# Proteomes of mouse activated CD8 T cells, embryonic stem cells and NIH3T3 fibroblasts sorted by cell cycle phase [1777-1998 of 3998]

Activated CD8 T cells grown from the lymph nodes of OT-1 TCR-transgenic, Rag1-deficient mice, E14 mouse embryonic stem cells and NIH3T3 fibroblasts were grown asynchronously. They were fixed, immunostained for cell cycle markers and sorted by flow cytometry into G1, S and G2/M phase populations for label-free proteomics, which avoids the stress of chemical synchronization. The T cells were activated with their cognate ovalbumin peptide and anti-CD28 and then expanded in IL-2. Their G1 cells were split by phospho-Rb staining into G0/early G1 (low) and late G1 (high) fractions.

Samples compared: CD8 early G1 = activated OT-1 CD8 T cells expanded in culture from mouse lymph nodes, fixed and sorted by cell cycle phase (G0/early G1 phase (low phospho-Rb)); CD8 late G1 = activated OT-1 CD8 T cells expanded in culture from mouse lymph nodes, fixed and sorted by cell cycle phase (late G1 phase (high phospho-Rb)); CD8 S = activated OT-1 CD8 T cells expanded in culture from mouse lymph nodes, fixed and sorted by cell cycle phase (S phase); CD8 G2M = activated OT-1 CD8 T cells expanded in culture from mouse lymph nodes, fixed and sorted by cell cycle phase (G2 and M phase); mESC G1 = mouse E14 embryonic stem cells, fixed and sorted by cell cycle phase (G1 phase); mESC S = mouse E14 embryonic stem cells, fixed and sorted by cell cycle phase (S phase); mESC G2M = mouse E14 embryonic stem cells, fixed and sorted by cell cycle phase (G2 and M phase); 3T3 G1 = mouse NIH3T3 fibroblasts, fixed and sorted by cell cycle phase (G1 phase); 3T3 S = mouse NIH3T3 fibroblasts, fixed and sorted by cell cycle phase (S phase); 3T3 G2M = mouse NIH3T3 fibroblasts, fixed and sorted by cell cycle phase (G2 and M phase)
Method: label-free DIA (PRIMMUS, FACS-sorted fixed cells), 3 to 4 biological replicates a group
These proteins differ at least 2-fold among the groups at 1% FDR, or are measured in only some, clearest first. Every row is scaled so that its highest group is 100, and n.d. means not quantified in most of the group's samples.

Gene	Description	CD8 early G1	CD8 late G1	CD8 S	CD8 G2M	mESC G1	mESC S	mESC G2M	3T3 G1	3T3 S	3T3 G2M
Nvl	Nuclear valosin-containing protein-like	64	66	65	64	88	100	95	39	45	42
Arfip1	Arfaptin-1	71	66	65	66	43	46	41	100	96	99
Thap11	THAP domain-containing protein 11	51	56	58	56	68	90	100	47	52	53
Camkk2	Calcium/calmodulin-dependent protein kinase kinase 2	50	51	57	56	27	n.d.	n.d.	92	100	95
Plaur	Urokinase plasminogen activator surface receptor	n.d.	n.d.	n.d.	n.d.	n.d.	15	n.d.	76	100	84
Isg15	Ubiquitin-like protein ISG15	100	81	86	78	n.d.	n.d.	n.d.	18	27	18
Dnajb2	DnaJ homolog subfamily B member 2	27	32	28	31	n.d.	n.d.	n.d.	100	87	90
Pard6b	Partitioning defective 6 homolog beta	18	n.d.	n.d.	n.d.	82	97	100	46	70	60
E2f4	Transcription factor E2F4	97	91	94	98	100	99	100	50	47	53
Slc7a6os	Probable RNA polymerase II nuclear localization protein SLC7A6OS	35	39	37	38	94	100	97	61	63	61
Impdh2	Inosine-5'-monophosphate dehydrogenase 2	46	47	45	43	95	100	96	46	47	42
Cttn	Src substrate cortactin	n.d.	n.d.	n.d.	n.d.	34	32	33	96	100	97
Sqstm1	Sequestosome-1	86	75	73	74	36	47	30	100	92	96
Nfrkb	Nuclear factor related to kappa-B-binding protein	79	79	79	76	100	96	99	37	42	49
Rin1	Ras and Rab interactor 1	n.d.	n.d.	34	41	n.d.	n.d.	n.d.	100	91	96
Pals1	Protein PALS1	n.d.	n.d.	n.d.	n.d.	63	n.d.	29	94	100	93
Rala	Ras-related protein Ral-A	91	81	76	81	40	54	45	92	100	98
Glrx3	Glutaredoxin-3	88	84	80	75	94	100	92	47	47	45
Psmb2	Proteasome subunit beta type-2	100	91	96	97	44	47	57	50	42	43
Rbm4	RNA-binding protein 4	100	99	92	93	42	52	44	83	79	78
Psmd7	26S proteasome non-ATPase regulatory subunit 7	100	99	91	90	64	63	63	53	48	49
Tmem165	Putative divalent cation/proton antiporter TMEM165	43	40	39	44	70	67	78	100	86	95
Tk1	Thymidine kinase, cytosolic	23	48	63	57	72	62	52	68	86	100
Wdhd1	WD repeat and HMG-box DNA-binding protein 1	69	94	100	93	83	88	93	48	63	56
Cdk5	Cyclin-dependent kinase 5	76	64	62	64	47	45	53	100	93	96
Tom1	Target of Myb1 membrane trafficking protein	41	42	44	43	96	100	93	85	89	88
Fbxl19	F-box/LRR-repeat protein 19	94	97	92	100	38	40	43	55	51	31
Slc39a7	Zinc transporter SLC39A7	45	38	41	42	31	34	36	100	86	95
Grsf1	G-rich sequence factor 1	41	50	51	50	82	78	71	88	100	89
Tmem192	Transmembrane protein 192	100	95	89	96	28	43	45	51	49	53
Myo1d	Unconventional myosin-Id	n.d.	n.d.	n.d.	n.d.	n.d.	n.d.	18	100	89	91
Rhoa	Transforming protein RhoA	81	74	70	71	36	41	40	90	97	100
Shq1	Protein SHQ1 homolog	48	64	57	57	75	87	100	28	42	37
Notch1	Neurogenic locus notch homolog protein 1	100	94	99	100	61	52	54	n.d.	31	n.d.
Akirin2	Akirin-2	33	47	52	56	97	100	97	62	54	56
Ube2o	(E3-independent) E2 ubiquitin-conjugating enzyme UBE2O	36	40	39	40	90	100	93	53	50	52
Tomm20	Mitochondrial import receptor subunit TOM20 homolog	39	43	40	36	100	76	76	62	64	67
Chmp6	Charged multivesicular body protein 6	44	44	43	50	46	54	42	97	100	98
Man2c1	Alpha-mannosidase 2C1	100	84	84	85	35	48	53	99	91	100
Crlf1	Cytokine receptor-like factor 1	29	28	27	29	n.d.	n.d.	n.d.	100	83	84
Sipa1l1	Signal-induced proliferation-associated 1-like protein 1	91	84	80	83	31	43	60	94	100	85
Ywhaq	14-3-3 protein theta	57	54	54	50	96	99	100	92	87	93
Nab2	NGFI-A-binding protein 2	37	35	36	35	26	29	26	100	82	79
Sh3bp2	SH3 domain-binding protein 2	100	99	98	99	n.d.	n.d.	n.d.	n.d.	33	42
Tcaf2	TRPM8 channel-associated factor 2	n.d.	n.d.	n.d.	n.d.	n.d.	16	n.d.	94	100	96
Bdh1	D-beta-hydroxybutyrate dehydrogenase, mitochondrial	100	91	89	93	29	33	38	n.d.	n.d.	n.d.
Dnajc1	DnaJ homolog subfamily C member 1	100	97	94	100	34	29	29	75	78	68
Fzr1	Fizzy-related protein homolog	47	20	38	71	100	62	93	46	25	44
Ift22	Intraflagellar transport protein 22 homolog	20	19	22	19	61	50	59	100	90	95
Znf148	Zinc finger protein 148	100	98	96	83	35	n.d.	30	70	67	66
Sapcd2	Suppressor APC domain-containing protein 2	43	64	68	100	85	63	76	42	30	71
Arid3b	AT-rich interactive domain-containing protein 3B	10	14	11	11	62	63	61	n.d.	100	n.d.
Rab14	Ras-related protein Rab-14	67	64	64	68	50	51	50	93	100	96
Ubtd2	Ubiquitin domain-containing protein 2	n.d.	17	n.d.	n.d.	38	45	47	82	79	100
Cdca7l	Cell division cycle-associated 7-like protein	72	100	94	88	38	39	32	35	46	38
Nufip2	FMR1-interacting protein NUFIP2	26	35	33	32	100	90	71	64	68	57
Ric8a	Chaperone Ric-8A	100	95	94	92	48	45	51	59	50	53
Dnaaf10	Dynein axonemal assembly factor 10	40	43	39	38	100	90	80	64	64	64
Nckap1	Nck-associated protein 1	39	30	42	35	70	53	56	100	97	93
Ezh2	Histone-lysine N-methyltransferase EZH2	68	88	97	100	100	100	88	39	39	37
Arf5	ADP-ribosylation factor 5	98	90	86	85	48	43	42	100	96	89
Nkap	NF-kappa-B-activating protein	97	96	96	100	44	41	40	32	46	44
Mia3	Transport and Golgi organization protein 1 homolog	52	53	53	54	37	35	34	96	100	86
Ube2t	Ubiquitin-conjugating enzyme E2 T	63	84	91	97	94	94	100	47	48	55
Thumpd1	THUMP domain-containing protein 1	100	99	97	93	88	91	80	50	49	47
Hectd3	E3 ubiquitin-protein ligase HECTD3	100	93	91	93	37	36	38	68	59	70
Ube2h	Ubiquitin-conjugating enzyme E2 H	42	35	33	33	22	20	22	99	100	96
Ap1b1	AP-1 complex subunit beta-1	100	94	89	90	49	45	55	50	48	48
Inpp5d	Phosphatidylinositol 3,4,5-trisphosphate 5-phosphatase 1	98	83	80	82	12	16	15	93	100	31
Kmt2b	Histone-lysine N-methyltransferase 2B	52	47	49	51	96	97	100	35	40	39
Alad	Delta-aminolevulinic acid dehydratase	53	51	45	49	32	38	45	93	96	100
Ptges3	Prostaglandin E synthase 3	45	47	45	41	96	100	95	96	85	83
P3h1	Prolyl 3-hydroxylase 1	n.d.	n.d.	n.d.	n.d.	37	41	46	98	100	83
Ptpn14	Tyrosine-protein phosphatase non-receptor type 14	42	44	n.d.	n.d.	40	36	36	89	90	100
Ube2l6	Ubiquitin/ISG15-conjugating enzyme E2 L6	n.d.	n.d.	17	n.d.	n.d.	29	n.d.	100	79	69
Cenpe	Centromere-associated protein E	28	22	63	100	27	38	69	18	35	88
Bckdhb	2-oxoisovalerate dehydrogenase subunit beta, mitochondrial	n.d.	n.d.	n.d.	13	77	97	100	49	42	51
Fv4	Retrovirus-related Env polyprotein from Fv-4 locus	85	100	98	98	18	20	24	49	38	57
Atp6v0a2	V-type proton ATPase 116 kDa subunit a 2	100	94	92	89	27	31	36	52	42	52
Tmod3	Tropomodulin-3	74	72	67	70	19	21	22	79	100	87
Thop1	Thimet oligopeptidase	45	45	46	42	78	89	100	43	37	40
Ankrd13d	Ankyrin repeat domain-containing protein 13D	28	27	29	32	100	94	63	75	89	80
Chchd2	Coiled-coil-helix-coiled-coil-helix domain-containing protein 2	25	25	24	24	85	100	65	71	70	62
Gas2l3	GAS2-like protein 3	n.d.	24	42	61	100	67	97	n.d.	34	98
Ccdc50	Coiled-coil domain-containing protein 50	100	89	90	100	17	15	16	51	51	47
Hspa14	Heat shock 70 kDa protein 14	100	99	100	99	74	72	75	47	48	51
Galnt2	Polypeptide N-acetylgalactosaminyltransferase 2	62	56	57	56	42	40	47	100	89	93
Atf6b	Cyclic AMP-dependent transcription factor ATF-6 beta	19	21	28	37	48	64	63	76	75	100
Aff1	AF4/FMR2 family member 1	41	34	29	33	83	100	93	60	44	54
Atp1a3	Sodium/potassium-transporting ATPase subunit alpha-3	8	n.d.	n.d.	n.d.	98	100	91	n.d.	n.d.	n.d.
Lig1	DNA ligase 1	74	94	100	94	67	80	93	43	55	54
Apmap	Adipocyte plasma membrane-associated protein	98	99	100	98	46	42	42	99	92	99
Mpst	3-mercaptopyruvate sulfurtransferase	52	50	47	48	53	53	52	100	99	100
Dpp9	Dipeptidyl peptidase 9	100	95	92	96	40	37	39	79	69	69
Capza2	F-actin-capping protein subunit alpha-2	100	92	89	90	48	49	48	76	73	72
Plpp3	Phospholipid phosphatase 3	20	18	18	16	25	30	22	100	77	72
Tango6	Transport and Golgi organization protein 6 homolog	48	44	38	45	92	91	100	69	61	72
Rab3gap1	Rab3 GTPase-activating protein catalytic subunit	57	56	51	54	43	42	42	100	91	97
Nol6	Nucleolar protein 6	91	89	91	88	100	99	98	45	42	46
Gdpgp1	GDP-D-glucose phosphorylase 1	91	79	79	77	81	100	79	35	31	34
Asns	Asparagine synthetase [glutamine-hydrolyzing]	44	40	42	42	49	47	56	84	94	100
Dgat1	Diacylglycerol O-acyltransferase 1	n.d.	n.d.	n.d.	8	64	57	46	100	71	62
Gfus	GDP-L-fucose synthase	51	47	46	46	62	65	78	97	95	100
Kif18b	Kinesin-like protein KIF18B	21	22	67	100	n.d.	41	78	66	35	58
Firrm	FIGNL1-interacting regulator of recombination and mitosis	15	30	34	35	93	100	98	27	25	26
Phlda3	Pleckstrin homology-like domain family A member 3	46	25	32	32	41	n.d.	34	99	86	100
Oas1a	2'-5'-oligoadenylate synthase 1A	28	13	15	14	100	99	100	n.d.	n.d.	n.d.
Zc3h3	Zinc finger CCCH domain-containing protein 3	36	40	48	49	100	70	88	n.d.	n.d.	10
Noc2l	Nucleolar complex protein 2 homolog	90	89	86	83	99	100	93	40	38	38
Cert1	Ceramide transfer protein	84	84	82	86	39	40	38	89	100	94
Stim2	Stromal interaction molecule 2	81	90	87	87	34	51	36	91	100	85
Stat4	Signal transducer and activator of transcription 4	89	100	98	97	n.d.	n.d.	12	n.d.	n.d.	n.d.
Erbin	Erbin	85	77	84	80	45	n.d.	17	98	94	100
Pde6d	Retinal rod rhodopsin-sensitive cGMP 3',5'-cyclic phosphodiesterase subunit delta	27	28	24	26	41	45	38	95	100	84
Dcaf1	DDB1- and CUL4-associated factor 1	61	68	71	68	93	93	100	45	47	42
Sntb2	Beta-2-syntrophin	42	39	39	39	85	78	76	95	94	100
Smpd4	Sphingomyelin phosphodiesterase 4	56	59	59	58	100	84	96	37	37	37
Tnrc6b	Trinucleotide repeat-containing gene 6B protein	54	49	52	52	37	37	42	90	92	100
Rab33b	Ras-related protein Rab-33B	41	49	47	48	48	45	29	100	97	83
Hibch	3-hydroxyisobutyryl-CoA hydrolase, mitochondrial	88	74	72	78	45	44	43	100	79	86
Armc7	Armadillo repeat-containing protein 7	71	100	85	92	25	24	n.d.	n.d.	n.d.	n.d.
Vrk2	Serine/threonine-protein kinase VRK2	100	99	97	97	n.d.	n.d.	32	83	82	80
Chtop	Chromatin target of PRMT1 protein	100	90	93	90	56	57	65	42	44	46
Cyp20a1	Cytochrome P450 20A1	58	54	52	54	28	32	35	100	87	93
Srp54	Signal recognition particle subunit SRP54	99	96	97	100	46	51	49	48	49	50
Golga1	Golgin subfamily A member 1	51	50	51	54	n.d.	n.d.	35	88	96	100
Mical3	[F-actin]-monooxygenase MICAL3	20	16	18	16	17	25	26	19	100	65
Tbc1d17	TBC1 domain family member 17	72	63	63	64	48	54	49	100	92	99
Zfand1	AN1-type zinc finger protein 1	33	29	27	30	70	83	100	39	24	19
Fhip1b	FHF complex subunit HOOK-interacting protein 1B	31	30	29	24	71	76	71	100	90	88
Hdhd3	Haloacid dehalogenase-like hydrolase domain-containing protein 3	38	35	31	30	n.d.	n.d.	n.d.	100	88	86
Q80WR5	UPF0688 protein C1orf174 homolog	59	66	69	64	100	85	85	26	24	26
Pak1ip1	p21-activated protein kinase-interacting protein 1	57	58	59	58	81	83	100	39	37	39
Prkcsh	Glucosidase 2 subunit beta	20	19	19	18	26	27	27	95	100	84
Jund	Transcription factor JunD	88	92	100	97	31	33	22	72	59	56
Cnpy4	Protein canopy homolog 4	29	23	n.d.	23	n.d.	36	n.d.	100	94	81
Rad18	E3 ubiquitin-protein ligase RAD18	44	57	62	65	43	39	46	83	98	100
Gart	Trifunctional purine biosynthetic protein adenosine-3	83	93	93	87	83	84	100	44	43	46
Ice1	Little elongation complex subunit 1	61	59	62	67	93	100	88	20	35	34
Arid1b	AT-rich interactive domain-containing protein 1B	100	95	96	99	32	31	33	87	89	89
Rngtt	mRNA-capping enzyme	100	95	97	97	72	71	78	43	38	47
Cab39	Calcium-binding protein 39	100	98	100	95	50	53	52	57	54	53
Mbtd1	MBT domain-containing protein 1	23	18	18	21	100	78	68	34	26	26
Polr1h	DNA-directed RNA polymerase I subunit RPA12	77	100	90	93	63	76	80	35	41	44
Tsr3	18S rRNA aminocarboxypropyltransferase	29	34	40	36	93	97	100	80	98	90
Ncoa6	Nuclear receptor coactivator 6	92	90	100	96	49	37	44	65	65	70
Mospd2	Motile sperm domain-containing protein 2	56	52	51	51	37	42	44	95	100	94
Mak16	Protein MAK16 homolog	66	68	61	62	100	92	84	50	48	44
Ube2g1	Ubiquitin-conjugating enzyme E2 G1	36	38	33	32	76	74	69	96	100	81
Abca2	ATP-binding cassette sub-family A member 2	96	91	100	100	n.d.	n.d.	n.d.	22	n.d.	n.d.
Zeb1	Zinc finger E-box-binding homeobox 1	47	50	55	60	30	38	40	87	89	100
Rab40c	Ras-related protein Rab-40C	19	n.d.	n.d.	14	63	97	76	100	73	87
Ppan	Suppressor of SWI4 1 homolog	86	87	90	89	100	98	89	49	49	45
D17h6s53e	Uncharacterized protein C6orf47 homolog	82	82	77	83	34	41	28	91	100	92
Daxx	Death domain-associated protein 6	57	57	57	59	98	100	92	38	50	40
Eef1a2	Elongation factor 1-alpha 2	n.d.	n.d.	n.d.	n.d.	100	93	57	30	9	4
Pip5k1a	Phosphatidylinositol 4-phosphate 5-kinase type-1 alpha	45	46	49	49	29	48	39	85	100	94
Maff	Transcription factor MafF	n.d.	n.d.	n.d.	n.d.	n.d.	n.d.	21	52	100	93
Zranb3	DNA annealing helicase and endonuclease ZRANB3	12	14	20	19	30	30	24	n.d.	100	n.d.
Snrpd3	Small nuclear ribonucleoprotein Sm D3	30	30	27	31	73	87	100	67	67	65
Gnao1	Guanine nucleotide-binding protein G(o) subunit alpha	100	90	96	86	35	38	30	70	63	68
Tia1	Cytotoxic granule associated RNA binding protein TIA1	99	100	99	100	33	35	26	76	89	91
Senp3	Sentrin-specific protease 3	42	43	43	44	97	97	100	42	43	42
Pgm2	Phosphopentomutase	52	50	50	47	41	51	45	100	94	96
Wdr77	Methylosome protein WDR77	100	99	95	89	77	80	88	38	41	42
Trim32	E3 ubiquitin-protein ligase TRIM32	41	36	38	38	33	35	35	96	94	100
Aco2	Aconitate hydratase, mitochondrial	100	83	81	81	35	38	38	77	76	80
Gse1	Genetic suppressor element 1	47	50	53	51	77	96	100	36	49	42
Selenos	Selenoprotein S	96	96	90	100	43	50	37	25	n.d.	31
Tmem168	Transmembrane protein 168	37	30	33	31	42	36	31	100	90	97
Smchd1	Structural maintenance of chromosomes flexible hinge domain-containing protein 1	94	97	98	100	36	36	38	64	64	69
Slc39a6	Zinc transporter ZIP6	96	93	95	100	n.d.	26	n.d.	46	51	55
Nif3l1	NIF3-like protein 1	45	40	41	43	90	98	100	59	53	51
H3c1/H3c2	Histone H3.1	100	98	85	98	53	51	51	39	46	50
Mtf2	Metal-response element-binding transcription factor 2	37	42	30	27	100	82	98	32	40	41
Eif5a	Eukaryotic translation initiation factor 5A-1	38	34	32	31	61	64	55	74	100	85
Fto	Alpha-ketoglutarate-dependent dioxygenase FTO	39	49	52	47	76	71	72	100	88	100
Trmt10c	tRNA methyltransferase 10 homolog C	55	49	54	53	100	100	89	91	90	84
Adprh	ADP-ribosylhydrolase ARH1	75	72	72	72	100	91	97	53	48	52
Tmem59	Transmembrane protein 59	100	81	84	79	30	46	60	84	88	88
Uggt1	UDP-glucose:glycoprotein glucosyltransferase 1	93	85	83	83	49	49	51	100	96	96
Wdr74	WD repeat-containing protein 74	63	68	67	70	100	93	94	49	47	47
Mbd1	Methyl-CpG-binding domain protein 1	92	100	86	97	n.d.	n.d.	27	37	49	44
Znf48	Zinc finger protein 48	38	39	35	38	100	91	92	41	n.d.	n.d.
G6pdx	Glucose-6-phosphate 1-dehydrogenase X	91	87	83	83	43	44	47	100	97	96
Spr	Sepiapterin reductase	46	42	41	39	89	92	100	79	74	74
Setx	Probable helicase senataxin	38	42	42	39	89	100	85	29	35	28
Fmnl1	Formin-like protein 1	100	91	89	89	n.d.	37	n.d.	n.d.	15	n.d.
Vps26a	Vacuolar protein sorting-associated protein 26A	50	49	47	47	70	69	65	100	96	97
Cox18	Cytochrome c oxidase assembly protein COX18, mitochondrial	33	n.d.	43	42	44	45	n.d.	100	94	94
Znrd2	Protein ZNRD2	43	47	49	49	100	96	96	41	45	46
Scai	Protein SCAI	n.d.	12	n.d.	n.d.	n.d.	n.d.	n.d.	100	88	88
Rpl32	Large ribosomal subunit protein eL32	96	100	86	92	49	70	58	40	37	36
Dnajc9	DnaJ homolog subfamily C member 9	92	98	100	100	46	47	43	61	64	64
Bbx	HMG box transcription factor BBX	47	45	44	44	45	46	46	100	93	86
Mtcl1	Microtubule cross-linking factor 1	n.d.	n.d.	n.d.	n.d.	100	92	88	42	46	42
Rps27l	Small ribosomal subunit protein eS27-like	97	100	95	94	61	57	58	37	40	40
Ajuba	LIM domain-containing protein ajuba	n.d.	n.d.	n.d.	n.d.	100	92	95	40	46	45
Gale	UDP-glucose 4-epimerase	100	89	87	84	43	54	59	45	40	40
Pex13	Peroxisomal membrane protein PEX13	40	40	38	44	79	79	100	46	42	49
B4gat1	Beta-1,4-glucuronyltransferase 1	41	48	46	47	n.d.	n.d.	25	100	85	97
Ppp1r9b	Neurabin-2	96	95	96	98	49	45	46	100	90	90
Orc4	Origin recognition complex subunit 4	48	51	44	44	96	92	100	51	43	42
Wdr47	WD repeat-containing protein 47	43	38	45	38	95	96	100	71	66	73
Mapk9	Mitogen-activated protein kinase 9	52	51	49	49	64	60	63	100	86	87
Mad2l2	Mitotic spindle assembly checkpoint protein MAD2B	19	33	35	28	71	81	100	24	22	34
Pik3c2a	Phosphatidylinositol 4-phosphate 3-kinase C2 domain-containing subunit alpha	60	56	55	53	46	47	46	95	100	99
Lcmt2	tRNA wybutosine-synthesizing protein 4	41	35	26	23	68	97	100	n.d.	47	49
Zc3h8	Zinc finger CCCH domain-containing protein 8	42	43	41	39	100	96	87	32	36	33
Cpne3	Copine-3	73	68	63	68	42	43	40	96	100	99
Mrto4	mRNA turnover protein 4 homolog	66	72	74	73	89	100	85	45	46	48
Tmem30a	Cell cycle control protein 50A	100	88	88	92	29	32	33	46	47	45
Bcl9l	B-cell CLL/lymphoma 9-like protein	43	37	39	38	41	25	25	89	100	92
Emg1	Ribosomal RNA small subunit methyltransferase NEP1	99	100	96	91	88	87	83	52	48	50
Krr1	KRR1 small subunit processome component homolog	79	76	76	73	91	100	96	48	51	49
Kifap3	Kinesin-associated protein 3	35	31	n.d.	33	29	56	57	93	99	100
Vps26b	Vacuolar protein sorting-associated protein 26B	100	98	95	91	48	44	43	98	94	81
Tprg1l	Tumor protein p63-regulated gene 1-like protein	100	90	83	87	75	63	73	47	36	42
Psme4	Proteasome activator complex subunit 4	45	38	38	38	92	98	100	54	53	57
Eif2ak2	Interferon-induced, double-stranded RNA-activated protein kinase	77	74	69	72	46	42	42	100	98	100
Akr1b1	Aldo-keto reductase family 1 member B1	53	52	48	42	75	76	78	97	97	100
Trim14	Tripartite motif-containing protein 14	100	87	91	100	n.d.	n.d.	n.d.	n.d.	19	n.d.